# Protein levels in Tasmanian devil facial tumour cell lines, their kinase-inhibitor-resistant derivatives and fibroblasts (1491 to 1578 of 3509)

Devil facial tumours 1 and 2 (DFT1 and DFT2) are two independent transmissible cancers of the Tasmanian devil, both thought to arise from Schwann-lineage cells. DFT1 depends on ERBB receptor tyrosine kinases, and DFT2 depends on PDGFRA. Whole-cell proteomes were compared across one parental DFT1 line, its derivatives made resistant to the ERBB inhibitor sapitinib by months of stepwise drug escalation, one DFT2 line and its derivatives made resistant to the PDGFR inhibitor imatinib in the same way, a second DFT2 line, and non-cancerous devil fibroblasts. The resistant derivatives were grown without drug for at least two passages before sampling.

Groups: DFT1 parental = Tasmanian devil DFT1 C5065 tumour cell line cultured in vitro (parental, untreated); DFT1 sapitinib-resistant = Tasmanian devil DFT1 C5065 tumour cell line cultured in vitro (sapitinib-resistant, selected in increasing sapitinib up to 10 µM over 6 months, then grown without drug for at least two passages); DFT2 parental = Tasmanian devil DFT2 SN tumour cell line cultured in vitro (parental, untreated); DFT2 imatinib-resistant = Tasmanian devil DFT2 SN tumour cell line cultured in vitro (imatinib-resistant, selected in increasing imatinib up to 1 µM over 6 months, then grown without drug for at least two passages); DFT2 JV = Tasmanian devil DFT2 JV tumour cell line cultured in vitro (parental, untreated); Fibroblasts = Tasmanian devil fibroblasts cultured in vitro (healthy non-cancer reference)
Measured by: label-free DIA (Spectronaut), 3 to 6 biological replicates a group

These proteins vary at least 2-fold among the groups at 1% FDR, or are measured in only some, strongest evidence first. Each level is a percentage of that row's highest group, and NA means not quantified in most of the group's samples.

| symbol | protein id | name | DFT1 parental | DFT1 sapitinib-resistant | DFT2 parental | DFT2 imatinib-resistant | DFT2 JV | Fibroblasts |
| --- | --- | --- | --- | --- | --- | --- | --- | --- |
| CTBP2 | A0A7N4P478 | C-terminal binding protein 2 | 100 | 91 | 38 | 43 | 39 | 51 |
| WASHC3 | G3VIX2 | WASH complex subunit 3 | 95 | 100 | 55 | 53 | 51 | 36 |
| NUCB2 | A0A7N4PFG8 | EF-hand domain-containing protein | 59 | 58 | 36 | 36 | 44 | 100 |
| SND1 | G3WRN6 | Staphylococcal nuclease domain-containing protein | 43 | 46 | 56 | 54 | 51 | 100 |
| NUSAP1 | G3WWX8 | Nucleolar and spindle associated protein 1 | 36 | 23 | 88 | 100 | 93 | 31 |
| ACTB | A0A7N4P6Y1 | Actin beta | 30 | 31 | 35 | 37 | 31 | 100 |
| IFRD2 | A0A7N4NNA7 | Interferon related developmental regulator 2 | 39 | 38 | 78 | 100 | 100 | 62 |
| YAF2 | G3VYJ3 | RanBP2-type domain-containing protein | 100 | 94 | 91 | 74 | 96 | 25 |
| CUL2 | G3WYU5 | Cullin 2 | 44 | 48 | 100 | 95 | 86 | 91 |
| MALSU1 | A0A7N4NT07 | Mitochondrial assembly of ribosomal large subunit 1 | 48 | 48 | 76 | 91 | 100 | 22 |
| PAAF1 | G3WLC3 | Proteasomal ATPase associated factor 1 | 83 | 80 | 94 | 70 | 100 | 33 |
| A0A7N4PRW9 | A0A7N4PRW9 | WW domain-containing protein | 78 | 100 | 46 | 35 | 46 | NA |
| TMBIM4 | A0A7N4PK60 | Transmembrane BAX inhibitor motif containing 4 | 40 | 100 | 20 | 22 | 33 | 23 |
| MBLAC1 | A0A7N4NU22 | Metallo-beta-lactamase domain-containing protein 1 | 35 | 29 | 59 | 57 | 41 | 100 |
| SELENOF | A0A7N4PTX3 | Selenoprotein F | 41 | 36 | 61 | 78 | 61 | 100 |
| PMEPA1 | G3WD48 | Prostate transmembrane protein, androgen induced 1 | 25 | 28 | 26 | 100 | 35 | 18 |
| RAB27A | A0A7N4NQS6 | small monomeric GTPase | 42 | 100 | 13 | NA | 20 | 76 |
| RRBP1 | A0A7N4PVW6 | Ribosome receptor lysine/proline rich domain-containing protein | 38 | 41 | 55 | 37 | 49 | 100 |
| LOC100915643 | A0A7N4P551 | Inositol monophosphatase domain containing 1 | 38 | 28 | 47 | 47 | 55 | 100 |
| HECTD4 | G3W298 | HECT domain E3 ubiquitin protein ligase 4 | 88 | 100 | 53 | 54 | 53 | 40 |
| SLC25A16 | G3W8N7 | Solute carrier family 25 member 16 | 75 | 100 | 24 | 23 | 28 | 47 |
| PMPCB | G3VDB2 | Peptidase, mitochondrial processing subunit beta | 100 | 95 | 73 | 72 | 71 | 42 |
| LOC100933650 | G3VMC7 | IRF tryptophan pentad repeat domain-containing protein | NA | NA | 32 | 18 | 22 | 100 |
| PRRC1 | A0A7N4NP42 | Non-canonical purine NTP phosphatase/PRRC1 domain-containing protein | 37 | 38 | 50 | 58 | 54 | 100 |
| ANGPTL4 | G3VZ06 | Angiopoietin like 4 | 28 | 16 | 20 | 100 | 42 | NA |
| DPP8 | G3WIH7 | Dipeptidyl peptidase 8 | 34 | 45 | 58 | 50 | 42 | 100 |
| P4HA1 | A0A7N4PFX5 | procollagen-proline 4-dioxygenase | 29 | 27 | 19 | 44 | 47 | 100 |
| SLC25A19 | A0A7N4P2Q2 | Solute carrier family 25 member 19 | 100 | 89 | 40 | 64 | 49 | 29 |
| TEX2 | G3WPH7 | SMP-LTD domain-containing protein | 100 | 96 | 50 | 47 | 50 | 41 |
| TNNC1 | A0A7N4PRG9 | Troponin C1, slow skeletal and cardiac type | NA | NA | 7 | NA | NA | 100 |
| APAF1 | A0A7N4PEM1 | Apoptotic peptidase activating factor 1 | 45 | 39 | 83 | 100 | 75 | 40 |
| FILIP1L | G3WDG8 | Filamin A interacting protein 1 like | 25 | 30 | 29 | 39 | 28 | 100 |
| B4GALT3 | G3WVH0 | Beta-1,4-galactosyltransferase | 24 | 21 | 10 | 9 | 13 | 100 |
| ATP5F1B | G3VIJ8 | ATP synthase subunit beta | 100 | 96 | 49 | 58 | 47 | 42 |
| TP53BP1 | G3WIL4 | Tumor protein p53 binding protein 1 | 86 | 100 | 97 | 98 | 91 | 37 |
| SLC35E2B | A0A7N4V0D9 | Solute carrier family 35 member E2B | 24 | 39 | 100 | 80 | 61 | NA |
| PCM1 | A0A7N4V7R7 | Pericentriolar material 1 | 91 | 100 | 54 | 48 | 62 | 41 |
| LOC100921588 | G3WBS0 | Septin | 36 | 34 | 84 | 88 | 100 | 78 |
| RHOB | A0A7N4PWB2 | Ras homolog family member B | 38 | 40 | 67 | 100 | 61 | 61 |
| PKP1 | A0A7N4PH63 | Plakophilin 1 | 10 | 8 | 96 | NA | NA | 100 |
| PPP2R5A | A0A7N4PIZ6 | Serine/threonine-protein phosphatase 2A 56 kDa regulatory subunit | 43 | 55 | 42 | 40 | 43 | 100 |
| DPY19L1 | A0A7N4NH44 | Dpy-19 like C-mannosyltransferase 1 | 43 | 36 | 84 | 76 | 100 | 71 |
| PGGHG | A0A7N4NLT1 | Glycoside hydrolase family 65 central catalytic domain-containing protein | 19 | 13 | NA | NA | NA | 100 |
| KIFBP | G3VRE6 | KIF-binding protein | 89 | 100 | 51 | 79 | 44 | 42 |
| SERHL2 | A0A7N4Q182 | Serine hydrolase like 2 | 62 | 74 | 30 | 30 | 32 | 100 |
| LOC100916273 | G3VSS0 | Ig-like domain-containing protein | 54 | 31 | 27 | 20 | 27 | 100 |
| BAZ2A | A0A7N4NV41 | Bromodomain adjacent to zinc finger domain 2A | 55 | 48 | 87 | 100 | 87 | 28 |
| AKR1A1 | G3W2S6 | Aldo-keto reductase family 1 member A1 | 56 | 78 | 55 | 43 | 65 | 100 |
| PTER | A0A7N4V3J6 | Phosphotriesterase-related protein | 63 | 51 | 14 | 23 | 29 | 100 |
| PHRF1 | G3VP21 | PHD and ring finger domains 1 | 44 | 37 | 40 | 32 | 35 | 100 |
| DENND1B | G3W780 | DENN domain containing 1B | 33 | 36 | 25 | 25 | 26 | 100 |
| SYNC | G3WBZ9 | Syncoilin, intermediate filament protein | 20 | 34 | NA | NA | 35 | 100 |
| IPO9 | G3W9S6 | Importin 9 | 34 | 39 | 50 | 51 | 49 | 100 |
| MRPL15 | G3WK15 | Large ribosomal subunit protein uL15m | 43 | 49 | 90 | 100 | 91 | 71 |
| PRRC2B | A0A7N4V4I8 | Proline rich coiled-coil 2B | 35 | 43 | 92 | 100 | 76 | 44 |
| SH3BGRL3 | A0A7N4PE11 | SH3 domain binding glutamate rich protein like 3 | 64 | 100 | 33 | 21 | 39 | 42 |
| LMO7 | G3VRL2 | LIM domain 7 | 22 | 23 | 40 | 29 | 25 | 100 |
| UPRT | A0A7N4P3G3 | Uracil phosphoribosyltransferase homolog | 40 | 47 | 61 | 70 | 64 | 100 |
| FGD4 | A0A7N4PKU0 | FYVE, RhoGEF and PH domain containing 4 | 86 | 100 | 27 | 27 | NA | NA |
| CALHM2 | A0A7N4PM02 | Calcium homeostasis modulator family member 2 | 32 | 32 | 72 | 100 | 65 | 71 |
| PTBP2 | G3WUI8 | Polypyrimidine tract binding protein 2 | 84 | 100 | 83 | 72 | 83 | 34 |
| MTPAP | G3VDW7 | Mitochondrial poly(A) polymerase | 100 | 97 | 46 | 55 | 46 | 49 |
| KHK | A0A7N4PB75 | Ketohexokinase | 38 | 45 | 33 | 28 | 29 | 100 |
| FBXL12 | A0A7N4P0G1 | F-box domain-containing protein | 92 | 100 | 55 | 55 | 46 | 35 |
| ZMYND8 | G3WW66 | Zinc finger MYND-type containing 8 | 64 | 50 | 95 | 100 | 88 | 39 |
| SOD1 | A0A7N4PU64 | Superoxide dismutase | 100 | 92 | 61 | 43 | 61 | 66 |
| LOC100922210 | G3W6X2 | PID domain-containing protein | 23 | 34 | 56 | 30 | 63 | 100 |
| BCAS1 | G3WGI3 | Brain enriched myelin associated protein 1 | 100 | 35 | NA | 16 | NA | 27 |
| MRPL11 | G3W6A6 | Mitochondrial ribosomal protein L11 | 35 | 52 | 100 | 93 | 99 | 86 |
| WDR7 | A0A7N4NM81 | WD repeat domain 7 | 95 | 100 | 57 | 49 | 52 | 43 |
| MAGT1 | G3WG52 | Magnesium transporter 1 | 40 | 50 | 87 | 84 | 100 | 83 |
| CYTH3 | A0A7N4P2W5 | Cytohesin 3 | 73 | 77 | 29 | 30 | 17 | 100 |
| TNFAIP2 | G3VG03 | TNF alpha induced protein 2 | 15 | 32 | 44 | 42 | 43 | 100 |
| CAMSAP1 | G3VDY4 | Calmodulin regulated spectrin associated protein 1 | 100 | 98 | 65 | 63 | 59 | 41 |
| BTBD9 | A0A7N4PHZ2 | BTB/POZ domain-containing protein 9 | 95 | 100 | 65 | 65 | 74 | 28 |
| AIDA | A0A7N4PWB5 | Axin interactor, dorsalization associated | 29 | 35 | 100 | 73 | 92 | 78 |
| PPIL2 | G3VXN9 | PPIase cyclophilin-type domain-containing protein | 46 | 38 | 72 | 100 | 75 | 57 |
| WRAP53 | G3WRR1 | WD repeat containing antisense to TP53 | 100 | 92 | 34 | 37 | 44 | 53 |
| ACSM3 | A0A7N4PLG7 | Acyl-CoA synthetase medium chain family member 3 | 45 | 49 | 24 | 12 | 32 | 100 |
| MAN1B1 | G3WAP1 | alpha-1,2-Mannosidase | 40 | 39 | 72 | 85 | 71 | 100 |
| UQCC1 | G3X1Z9 | Ubiquinol-cytochrome c reductase complex assembly factor 1 | 38 | 38 | 100 | 79 | 97 | 57 |
| KIF15 | G3WJ93 | Kinesin family member 15 | 29 | 36 | 100 | 98 | 88 | 44 |
| FSD1L | A0A7N4Q112 | Fibronectin type III and SPRY domain containing 1 like | 85 | 100 | NA | NA | NA | 28 |
| TIAL1 | G3WGV0 | TIA1 cytotoxic granule associated RNA binding protein like 1 | 100 | 85 | 34 | 55 | 39 | 74 |
| HDAC7 | A0A7N4Q195 | Histone deacetylase | NA | 10 | 41 | 28 | 58 | 100 |
| SLC4A7 | G3WWU2 | Anion exchange protein | 100 | 78 | 27 | 53 | 36 | 76 |
| LUZP1 | A0A7N4V6J0 | Leucine zipper protein 1 | 31 | 32 | 40 | 42 | 36 | 100 |
| ZC3H6 | G3WVY8 | Zinc finger CCCH-type containing 6 | 100 | 92 | 50 | 27 | 36 | 56 |